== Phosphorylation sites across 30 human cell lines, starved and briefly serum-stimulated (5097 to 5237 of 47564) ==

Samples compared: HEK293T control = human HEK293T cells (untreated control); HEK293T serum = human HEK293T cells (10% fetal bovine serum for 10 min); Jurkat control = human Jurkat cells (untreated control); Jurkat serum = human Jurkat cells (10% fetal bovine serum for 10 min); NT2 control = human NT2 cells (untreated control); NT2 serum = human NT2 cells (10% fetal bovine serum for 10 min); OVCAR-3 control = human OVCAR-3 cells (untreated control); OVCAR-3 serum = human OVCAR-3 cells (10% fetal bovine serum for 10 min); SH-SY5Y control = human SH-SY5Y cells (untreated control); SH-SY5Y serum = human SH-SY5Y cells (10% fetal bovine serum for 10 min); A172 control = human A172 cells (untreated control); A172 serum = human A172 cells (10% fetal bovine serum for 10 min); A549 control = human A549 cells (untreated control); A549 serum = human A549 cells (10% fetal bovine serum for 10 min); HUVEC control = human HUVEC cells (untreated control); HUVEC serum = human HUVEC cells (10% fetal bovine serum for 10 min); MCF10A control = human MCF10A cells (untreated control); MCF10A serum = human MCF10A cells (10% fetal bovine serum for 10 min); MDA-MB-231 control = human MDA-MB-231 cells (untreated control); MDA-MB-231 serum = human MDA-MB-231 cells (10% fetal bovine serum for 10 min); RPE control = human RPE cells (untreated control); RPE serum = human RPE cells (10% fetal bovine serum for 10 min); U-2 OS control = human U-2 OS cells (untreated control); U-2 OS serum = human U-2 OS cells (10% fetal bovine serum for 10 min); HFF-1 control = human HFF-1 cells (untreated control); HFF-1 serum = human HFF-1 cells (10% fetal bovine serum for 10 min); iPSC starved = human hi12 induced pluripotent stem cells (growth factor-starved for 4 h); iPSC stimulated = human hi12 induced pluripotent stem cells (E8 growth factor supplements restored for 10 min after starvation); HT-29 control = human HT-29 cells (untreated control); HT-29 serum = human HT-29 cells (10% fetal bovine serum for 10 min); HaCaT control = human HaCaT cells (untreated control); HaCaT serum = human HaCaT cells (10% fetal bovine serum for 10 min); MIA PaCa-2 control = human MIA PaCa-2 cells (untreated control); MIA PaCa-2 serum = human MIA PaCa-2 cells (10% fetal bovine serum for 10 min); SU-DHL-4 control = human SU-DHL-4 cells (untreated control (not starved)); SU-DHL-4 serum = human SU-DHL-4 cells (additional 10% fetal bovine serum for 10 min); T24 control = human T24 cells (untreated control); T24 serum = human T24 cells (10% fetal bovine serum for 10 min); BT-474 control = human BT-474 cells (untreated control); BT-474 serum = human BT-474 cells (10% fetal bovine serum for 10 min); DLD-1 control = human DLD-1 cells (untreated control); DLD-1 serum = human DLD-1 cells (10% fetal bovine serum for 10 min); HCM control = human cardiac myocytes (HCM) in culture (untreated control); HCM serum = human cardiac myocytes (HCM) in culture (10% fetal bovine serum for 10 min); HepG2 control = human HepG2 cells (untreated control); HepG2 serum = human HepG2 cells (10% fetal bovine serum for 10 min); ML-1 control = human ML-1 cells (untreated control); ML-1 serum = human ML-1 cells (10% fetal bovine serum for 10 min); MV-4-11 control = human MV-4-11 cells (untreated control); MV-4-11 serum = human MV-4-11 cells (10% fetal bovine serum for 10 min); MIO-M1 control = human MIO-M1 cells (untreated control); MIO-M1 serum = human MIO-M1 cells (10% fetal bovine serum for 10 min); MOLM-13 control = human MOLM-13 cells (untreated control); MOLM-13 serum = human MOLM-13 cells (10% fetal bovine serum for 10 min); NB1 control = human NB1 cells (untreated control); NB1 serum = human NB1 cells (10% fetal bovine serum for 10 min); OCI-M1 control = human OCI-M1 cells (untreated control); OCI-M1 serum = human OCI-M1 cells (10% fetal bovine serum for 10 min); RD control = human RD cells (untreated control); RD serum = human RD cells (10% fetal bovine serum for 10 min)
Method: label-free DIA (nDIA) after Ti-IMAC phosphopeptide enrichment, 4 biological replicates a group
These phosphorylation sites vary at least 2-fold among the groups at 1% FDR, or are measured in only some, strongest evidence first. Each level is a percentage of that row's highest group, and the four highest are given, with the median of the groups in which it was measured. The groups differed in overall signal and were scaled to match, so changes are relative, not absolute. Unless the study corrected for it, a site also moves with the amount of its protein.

ARHGAP6 S939 [O43182]: HCM serum (100), HCM control (48), HFF-1 serum (14), RD serum (11), median of 24 (2); ANKRD54 S63 [Q6NXT1]: HaCaT control (100), HaCaT serum (100), SU-DHL-4 control (62), SU-DHL-4 serum (44), median of 40 (2); NUP214 S646 [P35658]: HepG2 serum (100), HepG2 control (97), BT-474 serum (87), NB1 serum (83), median of 54 (47); FBXO28 S344 [Q9NVF7]: U-2 OS serum (100), U-2 OS control (96), Jurkat serum (89), Jurkat control (85), median of 60 (30); ATF2 T116 [P15336]: BT-474 serum (100), SH-SY5Y serum (78), NB1 control (78), NB1 serum (76), median of 58 (11); IRS2 Y823 [Q9Y4H2]: NB1 serum (100), MCF10A control (98), MCF10A serum (97), NB1 control (92), median of 24 (6); ARHGAP9 S113 [Q9BRR9]: SU-DHL-4 control (100), SU-DHL-4 serum (98), Jurkat serum (63), Jurkat control (60), median of 18 (7); UBE4B T61 [O95155]: OVCAR-3 control (100), U-2 OS control (88), U-2 OS serum (58), OVCAR-3 serum (50), median of 42 (26); CTTNBP2NL S523 [Q9P2B4]: HUVEC control (100), HUVEC serum (92), HCM serum (67), HFF-1 serum (55), median of 54 (21); E2F4 S240 [Q16254]: HFF-1 control (100), HUVEC control (70), A172 control (62), MIA PaCa-2 control (60), median of 56 (28); PLEKHO2 T311 [Q8TD55]: HFF-1 control (100), HFF-1 serum (51), SU-DHL-4 control (47), SU-DHL-4 serum (39), median of 60 (6); ASH1L S1226 [Q9NR48]: MCF10A serum (100), MIO-M1 serum (66), HaCaT serum (54), DLD-1 serum (53), median of 52 (6); NUPR1 S58 [O60356]: MIO-M1 control (100), BT-474 control (47), MIO-M1 serum (44), BT-474 serum (42), median of 28 (4); TNS1 S919 [Q9HBL0]: RPE control (100), HFF-1 control (85), RPE serum (51), HFF-1 serum (43), median of 30 (5); ZMYM3 S186 [Q14202]: NT2 serum (100), NB1 serum (61), U-2 OS serum (59), MIA PaCa-2 serum (53), median of 56 (19); SUGP1 T132 [Q8IWZ8]: HEK293T control (100), HEK293T serum (83), MIO-M1 serum (64), SH-SY5Y control (48), median of 36 (6); NAV2 S1977 [Q8IVL1]: NT2 control (100), RD control (93), RD serum (90), NT2 serum (88), median of 44 (21); RUBCN S266 [Q92622]: SU-DHL-4 control (100), SU-DHL-4 serum (85), Jurkat control (83), Jurkat serum (78), median of 58 (14); DAP S3 [P51397]: OVCAR-3 serum (100), OVCAR-3 control (84), T24 serum (82), T24 control (69), median of 56 (14); ZFC3H1 S805 [O60293]: A549 control (100), HaCaT control (88), HaCaT serum (70), SU-DHL-4 control (68), median of 40 (34).
RIN1 S337 [Q13671]: HaCaT control (100), MIA PaCa-2 control (97), T24 serum (93), MIA PaCa-2 serum (80), median of 38 (11); PPFIBP1 S794 [Q86W92]: MCF10A control (100), MCF10A serum (76), HFF-1 control (74), ML-1 serum (60), median of 60 (13); TNRC18 S1540 [O15417]: HT-29 control (100), HFF-1 control (90), HaCaT serum (87), HT-29 serum (87), median of 60 (34); ATRX S703 [P46100]: T24 serum (100), T24 control (48), HaCaT serum (38), HEK293T control (30), median of 52 (8); CDK17 S75 [Q00537]: HUVEC control (100), HUVEC serum (94), RPE serum (25), HCM serum (25), median of 56 (6); RAB5A S29 [P20339]: HepG2 control (100), BT-474 serum (87), HepG2 serum (85), HCM serum (71), median of 58 (17); CUX1 S1216 [P39880]: ML-1 serum (100), ML-1 control (61), RD serum (40), RD control (34), median of 42 (15); RREB1 S1653 [Q92766]: MOLM-13 serum (100), MOLM-13 control (99), OCI-M1 control (85), OCI-M1 serum (77), median of 58 (18); CDC25A S116 [P30304]: iPSC stimulated (100), iPSC starved (88), OCI-M1 serum (70), OCI-M1 control (68), median of 28 (17); UTP14C S641 [Q5TAP6]: iPSC stimulated (100), OCI-M1 control (79), MIA PaCa-2 control (73), iPSC starved (72), median of 40 (9); PPFIBP1 S540 [Q86W92]: OVCAR-3 control (100), OVCAR-3 serum (93), HCM control (71), HUVEC control (56), median of 60 (6); EFNB3 S268 [Q15768]: SH-SY5Y control (100), SH-SY5Y serum (94), RPE serum (42), U-2 OS serum (38), median of 38 (10); MAST4 S1377 [O15021]: HUVEC serum (100), HUVEC control (82), HCM serum (75), HFF-1 serum (44), median of 34 (8); GTF3C1 S1253 [Q12789]: NT2 serum (100), Jurkat serum (76), iPSC stimulated (64), Jurkat control (53), median of 42 (14); CAMK2D S494 [Q13557]: HCM control (100), HCM serum (62), HFF-1 control (26), HFF-1 serum (15), median of 28 (4); COIL T122 [P38432]: OVCAR-3 serum (100), OVCAR-3 control (50), U-2 OS serum (43), U-2 OS control (25), median of 54 (8); TNS3 S571 [Q68CZ2]: HFF-1 serum (100), HFF-1 control (88), RPE serum (67), A549 serum (38), median of 40 (5); ZNF280C S227 [Q8ND82]: HEK293T serum (100), SH-SY5Y serum (86), SH-SY5Y control (83), HEK293T control (83), median of 42 (37); SRGAP1 S1010 [Q7Z6B7]: HFF-1 serum (100), HCM serum (82), HCM control (34), T24 control (30), median of 36 (9); FXR2 S601 [P51116]: MDA-MB-231 control (100), MDA-MB-231 serum (93), NB1 serum (61), SH-SY5Y serum (55), median of 60 (19).
FXR2 S603 [P51116]: MDA-MB-231 control (100), MDA-MB-231 serum (96), NB1 serum (61), SH-SY5Y serum (55), median of 60 (19); CYB5R3 S38 [P00387]: HepG2 serum (100), HepG2 control (88), HCM control (82), HFF-1 control (79), median of 46 (9); CTNND1 T310 [O60716]: HaCaT control (100), HT-29 control (68), HaCaT serum (37), T24 control (19), median of 36 (3); WNK1 S1299 [Q9H4A3]: MCF10A serum (100), HCM serum (80), RPE serum (69), MIA PaCa-2 control (55), median of 36 (17); ZNF800 S426 [Q2TB10]: MOLM-13 control (100), MOLM-13 serum (96), MV-4-11 serum (79), MV-4-11 control (72), median of 56 (17); CTNND1 S864 [O60716]: MCF10A control (100), MCF10A serum (86), HUVEC serum (75), HUVEC control (70), median of 44 (25); SETDB1 S1066 [Q15047]: NT2 control (100), NT2 serum (77), iPSC starved (63), iPSC stimulated (62), median of 60 (20); CEP170 S1270 [Q5SW79]: HCM serum (100), HCM control (64), MCF10A serum (47), RPE serum (41), median of 56 (7); EVA1B T158 [Q9NVM1]: HFF-1 control (100), HFF-1 serum (63), HCM control (46), HCM serum (43), median of 30 (4); CARMIL1 S1261 [Q5VZK9]: HCM serum (100), HCM control (94), A549 control (49), BT-474 control (46), median of 50 (14); LIMCH1 S231 [Q9UPQ0]: T24 serum (100), NB1 control (96), NB1 serum (84), SH-SY5Y control (65), median of 42 (13); BSN S303 [Q9UPA5]: NB1 control (100), NB1 serum (66), SH-SY5Y control (13), SH-SY5Y serum (11), median of 20 (1); SPATA13 S78 [Q96N96]: HFF-1 control (100), HFF-1 serum (85), BT-474 control (80), iPSC starved (78), median of 56 (24); PTK2 Y576 [Q05397]: HUVEC control (100), HUVEC serum (90), A549 serum (77), U-2 OS serum (76), median of 38 (32); ANKS1A S663 [Q92625]: HUVEC serum (100), U-2 OS serum (91), iPSC stimulated (88), Jurkat serum (73), median of 58 (28); CDCA2 S470 [Q69YH5]: iPSC stimulated (100), MOLM-13 serum (92), iPSC starved (89), MOLM-13 control (87), median of 42 (23); IQSEC2 S214 [Q5JU85]: iPSC starved (100), iPSC stimulated (99), U-2 OS serum (35), U-2 OS control (35), median of 28 (10); R3HDM1 S362 [Q15032]: HCM serum (100), RPE serum (86), NB1 serum (60), HCM control (55), median of 54 (20); GIPC1 S225 [O14908]: ML-1 serum (100), MIO-M1 serum (88), HCM control (80), ML-1 control (76), median of 50 (6); ARFGAP2 S513 [Q8N6H7]: HT-29 control (100), BT-474 control (43), HCM control (34), HT-29 serum (28), median of 40 (5).
CABLES2 S130 [Q9BTV7]: NT2 serum (100), NT2 control (88), MV-4-11 serum (85), MV-4-11 control (73), median of 54 (10); PARD3 S1335 [Q8TEW0]: U-2 OS control (100), SH-SY5Y serum (87), U-2 OS serum (66), MDA-MB-231 control (63), median of 42 (25); MAP3K20 T628 [Q9NYL2]: A549 control (100), T24 control (85), A549 serum (82), DLD-1 control (64), median of 48 (10); PCYT1A S331 [P49585]: T24 serum (100), HT-29 serum (93), HT-29 control (90), Jurkat control (82), median of 60 (10); ARFIP1 S108 [P53367]: HFF-1 serum (100), OCI-M1 serum (52), OCI-M1 control (45), OVCAR-3 serum (44), median of 56 (8); RBL1 T385 [P28749]: MDA-MB-231 serum (100), MDA-MB-231 control (91), MOLM-13 serum (79), MV-4-11 control (78), median of 52 (20); JAG1 S1210 [P78504]: A549 control (100), A549 serum (93), OVCAR-3 control (85), OVCAR-3 serum (71), median of 42 (15); TOB2 S163 [Q14106]: HepG2 serum (100), HepG2 control (91), BT-474 serum (86), BT-474 control (83), median of 54 (32); SEPTIN9 T49 [Q9UHD8]: HFF-1 control (100), RPE control (51), HCM control (48), HUVEC serum (36), median of 56 (10); FAM171B T585 [Q6P995]: HFF-1 control (100), HFF-1 serum (61), HCM control (46), RD control (46), median of 26 (9); TNKS1BP1 T1282 [Q9C0C2]: HFF-1 control (100), HaCaT control (71), HUVEC control (65), HUVEC serum (50), median of 60 (20); HMCES S45 [Q96FZ2]: SU-DHL-4 control (100), SU-DHL-4 serum (83), OCI-M1 control (9), MIA PaCa-2 serum (9), median of 32 (2); PLEKHG2 S469 [Q9H7P9]: OVCAR-3 control (100), HUVEC serum (65), OVCAR-3 serum (65), HUVEC control (58), median of 48 (19); EPS8L1 T187 [Q8TE68]: HT-29 serum (100), HT-29 control (99), MCF10A control (28), HaCaT control (16), median of 16 (10); BLTP1 S2603 [Q2LD37]: HFF-1 control (100), RPE control (90), HT-29 control (88), HT-29 serum (87), median of 40 (28); ITPRID2 S209 [P28290]: RD control (100), HT-29 control (90), RD serum (81), HT-29 serum (78), median of 32 (28); STARD13 S589 [Q9Y3M8]: HFF-1 serum (100), HCM serum (58), RPE serum (56), MDA-MB-231 serum (56), median of 48 (12); TBCC S168 [Q15814]: BT-474 serum (100), NB1 control (84), NB1 serum (84), iPSC starved (78), median of 36 (40); PHLDB1 S678 [Q86UU1]: HUVEC serum (100), HCM control (94), HCM serum (66), HUVEC control (51), median of 50 (8); PRRC2B S2153 [Q5JSZ5]: RD serum (100), RD control (84), BT-474 control (77), NB1 control (48), median of 46 (7).
SVIL T657 [O95425]: HCM serum (100), HCM control (83), HFF-1 control (76), HFF-1 serum (74), median of 42 (4); E2F8 S71 [A0AVK6]: MOLM-13 control (100), MOLM-13 serum (90), DLD-1 control (89), DLD-1 serum (89), median of 58 (48); ZEB2 T782 [O60315]: HFF-1 control (100), HCM control (100), MV-4-11 control (100), MV-4-11 serum (98), median of 38 (26); GPRC5C S383 [Q9NQ84]: NB1 control (100), NB1 serum (71), HepG2 control (36), HepG2 serum (34), median of 24 (6); PTPN13 S1232 [Q12923]: ML-1 serum (100), ML-1 control (77), HCM serum (46), HCM control (35), median of 34 (4); BRAT1 S582 [Q6PJG6]: MOLM-13 serum (100), Jurkat control (93), MOLM-13 control (91), Jurkat serum (87), median of 56 (25); CLMP T358 [Q9H6B4]: HCM serum (100), HCM control (84), MIO-M1 serum (40), MIO-M1 control (26), median of 14 (1); DNPH1 S28 [O43598]: MCF10A control (100), HepG2 serum (73), DLD-1 control (72), MCF10A serum (62), median of 54 (11); PEAK1 T860 [Q9H792]: HUVEC serum (100), HUVEC control (13), ML-1 serum (12), OVCAR-3 serum (11), median of 26 (2); PALLD S1101 [Q8WX93]: OVCAR-3 control (100), OVCAR-3 serum (65), T24 serum (58), MIA PaCa-2 control (57), median of 52 (14); EPN1 S536 [Q9Y6I3]: HFF-1 control (100), RPE control (65), HT-29 control (48), HUVEC control (47), median of 52 (17); ARHGAP23 S598 [Q9P227]: HT-29 serum (100), HaCaT serum (84), HT-29 control (82), HaCaT control (65), median of 36 (6); SCML2 S511 [Q9UQR0]: NB1 serum (100), NT2 control (80), NB1 control (75), MIA PaCa-2 serum (73), median of 58 (32); STK38L S265 [Q9Y2H1]: HEK293T serum (100), SU-DHL-4 control (48), SH-SY5Y serum (38), SU-DHL-4 serum (37), median of 52 (4); HUWE1 T2889 [Q7Z6Z7]: NT2 control (100), NT2 serum (81), MDA-MB-231 control (78), BT-474 serum (73), median of 50 (42); ZBTB21 T431 [Q9ULJ3]: SH-SY5Y serum (100), MIA PaCa-2 control (96), MIA PaCa-2 serum (92), A172 control (78), median of 42 (35); MAP2 T1605 [P11137]: RD control (100), RD serum (91), ML-1 control (82), MIO-M1 control (80), median of 54 (12); DMTN S372 [Q08495]: OCI-M1 serum (100), OCI-M1 control (79), HepG2 control (26), HepG2 serum (23), median of 44 (2); TNS1 S1517 [Q9HBL0]: HFF-1 serum (100), RPE serum (57), HCM serum (55), RPE control (39), median of 26 (8); ELK1 T417 [P19419]: U-2 OS serum (100), RPE serum (98), MIA PaCa-2 serum (97), T24 serum (86), median of 42 (12).
CHD4 S1531 [Q14839]: SU-DHL-4 control (100), SU-DHL-4 serum (93), NB1 control (54), NB1 serum (48), median of 60 (18); EEF1D S86 [P29692]: HCM serum (100), HCM control (63), iPSC starved (27), iPSC stimulated (24), median of 54 (9); ROCK2 S425 [O75116]: HepG2 control (100), HepG2 serum (85), DLD-1 control (76), DLD-1 serum (60), median of 44 (21); ZNF385A S160 [Q96PM9]: HaCaT control (100), HaCaT serum (98), BT-474 serum (56), OCI-M1 serum (44), median of 56 (5); TOP2A S1504 [P11388]: iPSC stimulated (100), U-2 OS serum (83), U-2 OS control (71), A549 control (63), median of 54 (19); AHNAK T490 [Q09666]: A172 control (100), T24 control (95), A172 serum (83), HFF-1 control (69), median of 58 (14); PRPF31 T455 [Q8WWY3]: MCF10A control (100), HepG2 control (86), MIA PaCa-2 serum (80), HepG2 serum (78), median of 56 (31); APC S2129 [P25054]: HEK293T control (100), HEK293T serum (51), HCM control (40), HCM serum (30), median of 54 (13); ELFN2 T493 [Q5R3F8]: ML-1 control (100), T24 control (69), U-2 OS control (68), ML-1 serum (53), median of 36 (8); SUGP1 S409 [Q8IWZ8]: Jurkat serum (100), Jurkat control (98), DLD-1 serum (94), MV-4-11 serum (77), median of 60 (50); SCAF11 S771 [Q99590]: SU-DHL-4 serum (100), NT2 serum (64), MOLM-13 serum (51), MOLM-13 control (49), median of 56 (19); AHNAK2 S1172 [Q8IVF2]: HFF-1 control (100), RPE control (72), HFF-1 serum (69), A172 serum (63), median of 22 (9); JUND S90 [P17535]: HCM serum (100), RPE serum (86), MV-4-11 serum (86), MV-4-11 control (75), median of 60 (13); ERC1 S807 [Q8IUD2]: SU-DHL-4 serum (100), OVCAR-3 serum (81), OVCAR-3 control (68), SU-DHL-4 control (67), median of 32 (3); SAMD4B S607 [Q5PRF9]: OVCAR-3 serum (100), OVCAR-3 control (55), NB1 serum (22), MIO-M1 serum (21), median of 44 (7); PEAK1 T293 [Q9H792]: HFF-1 control (100), HFF-1 serum (87), HCM control (51), ML-1 control (45), median of 26 (13); PSMC1 T53 [P62191]: RPE serum (100), A549 serum (94), RPE control (85), NB1 control (61), median of 32 (5); PIMREG S16 [Q9BSJ6]: MIA PaCa-2 serum (100), MIA PaCa-2 control (81), T24 serum (58), NT2 control (48), median of 54 (10); MRNIP S217 [Q6NTE8]: HFF-1 serum (100), HCM serum (29), MCF10A serum (28), ML-1 serum (26), median of 44 (5); JPH2 S157 [Q9BR39]: MIO-M1 serum (100), MIO-M1 control (87), iPSC stimulated (45), Jurkat control (37), median of 34 (8).
AKNA S159 [Q7Z591]: SU-DHL-4 serum (100), SU-DHL-4 control (91), MV-4-11 serum (46), MV-4-11 control (39), median of 20 (1); KAZN S352 [Q674X7]: ML-1 control (100), OVCAR-3 control (57), HepG2 control (50), HepG2 serum (49), median of 50 (3); SCEL S475 [O95171]: HaCaT serum (100), HaCaT control (96), OVCAR-3 serum (61), OVCAR-3 control (58), median of 16 (8); ECT2 S716 [Q9H8V3]: BT-474 serum (100), BT-474 control (71), T24 control (67), MIA PaCa-2 control (49), median of 52 (13); DOCK7 S888 [Q96N67]: HFF-1 serum (100), HCM serum (45), RPE control (40), HFF-1 control (39), median of 58 (10); FAM171A1 S723 [Q5VUB5]: HUVEC control (100), HUVEC serum (97), HepG2 control (77), HepG2 serum (75), median of 42 (20); RAF1 S612 [P04049]: RD control (100), RD serum (86), A172 control (51), A172 serum (46), median of 54 (12); LATS2 S576 [Q9NRM7]: HUVEC control (100), HUVEC serum (97), MDA-MB-231 serum (84), HFF-1 control (72), median of 50 (26); PPP1R2 S20 [P41236]: HFF-1 serum (100), MIO-M1 serum (18), HCM serum (18), OVCAR-3 control (13), median of 32 (2); TMEM11 S17 [P17152]: SH-SY5Y control (100), SH-SY5Y serum (99), HaCaT serum (82), HFF-1 control (78), median of 50 (17); DMD S3624 [P11532]: HUVEC control (100), A172 control (83), HepG2 control (79), MIO-M1 control (76), median of 28 (30); RTN1 S487 [Q16799]: NB1 control (100), NB1 serum (89), RD control (85), RD serum (80), median of 16 (20); BBX T578 [Q8WY36]: DLD-1 serum (100), MIO-M1 serum (98), NB1 serum (88), ML-1 serum (70), median of 36 (10); YAF2 S57 [Q8IY57]: HUVEC control (100), HUVEC serum (93), HFF-1 serum (74), A172 serum (69), median of 58 (14); HERC2 S1588 [O95714]: U-2 OS serum (100), OCI-M1 serum (89), OCI-M1 control (63), U-2 OS control (52), median of 56 (10); PDE3B S495 [Q13370]: HepG2 serum (100), ML-1 serum (62), HT-29 serum (48), NB1 serum (45), median of 40 (10); SIPA1L2 Y1525 [Q9P2F8]: NB1 control (100), ML-1 serum (96), OVCAR-3 serum (71), NB1 serum (49), median of 24 (7); DLG1 S102 [Q12959]: MDA-MB-231 serum (100), MDA-MB-231 control (90), DLD-1 serum (89), A172 serum (87), median of 52 (48); ATP7A S357 [Q04656]: SH-SY5Y control (100), A549 serum (94), A549 control (92), SH-SY5Y serum (89), median of 44 (26); MTMR3 S633 [Q13615]: HaCaT control (100), HT-29 serum (91), HaCaT serum (65), T24 control (63), median of 28 (21).
ZFPM1 S909 [Q8IX07]: OCI-M1 control (100), OCI-M1 serum (85), SH-SY5Y control (26), SH-SY5Y serum (18), median of 60 (2).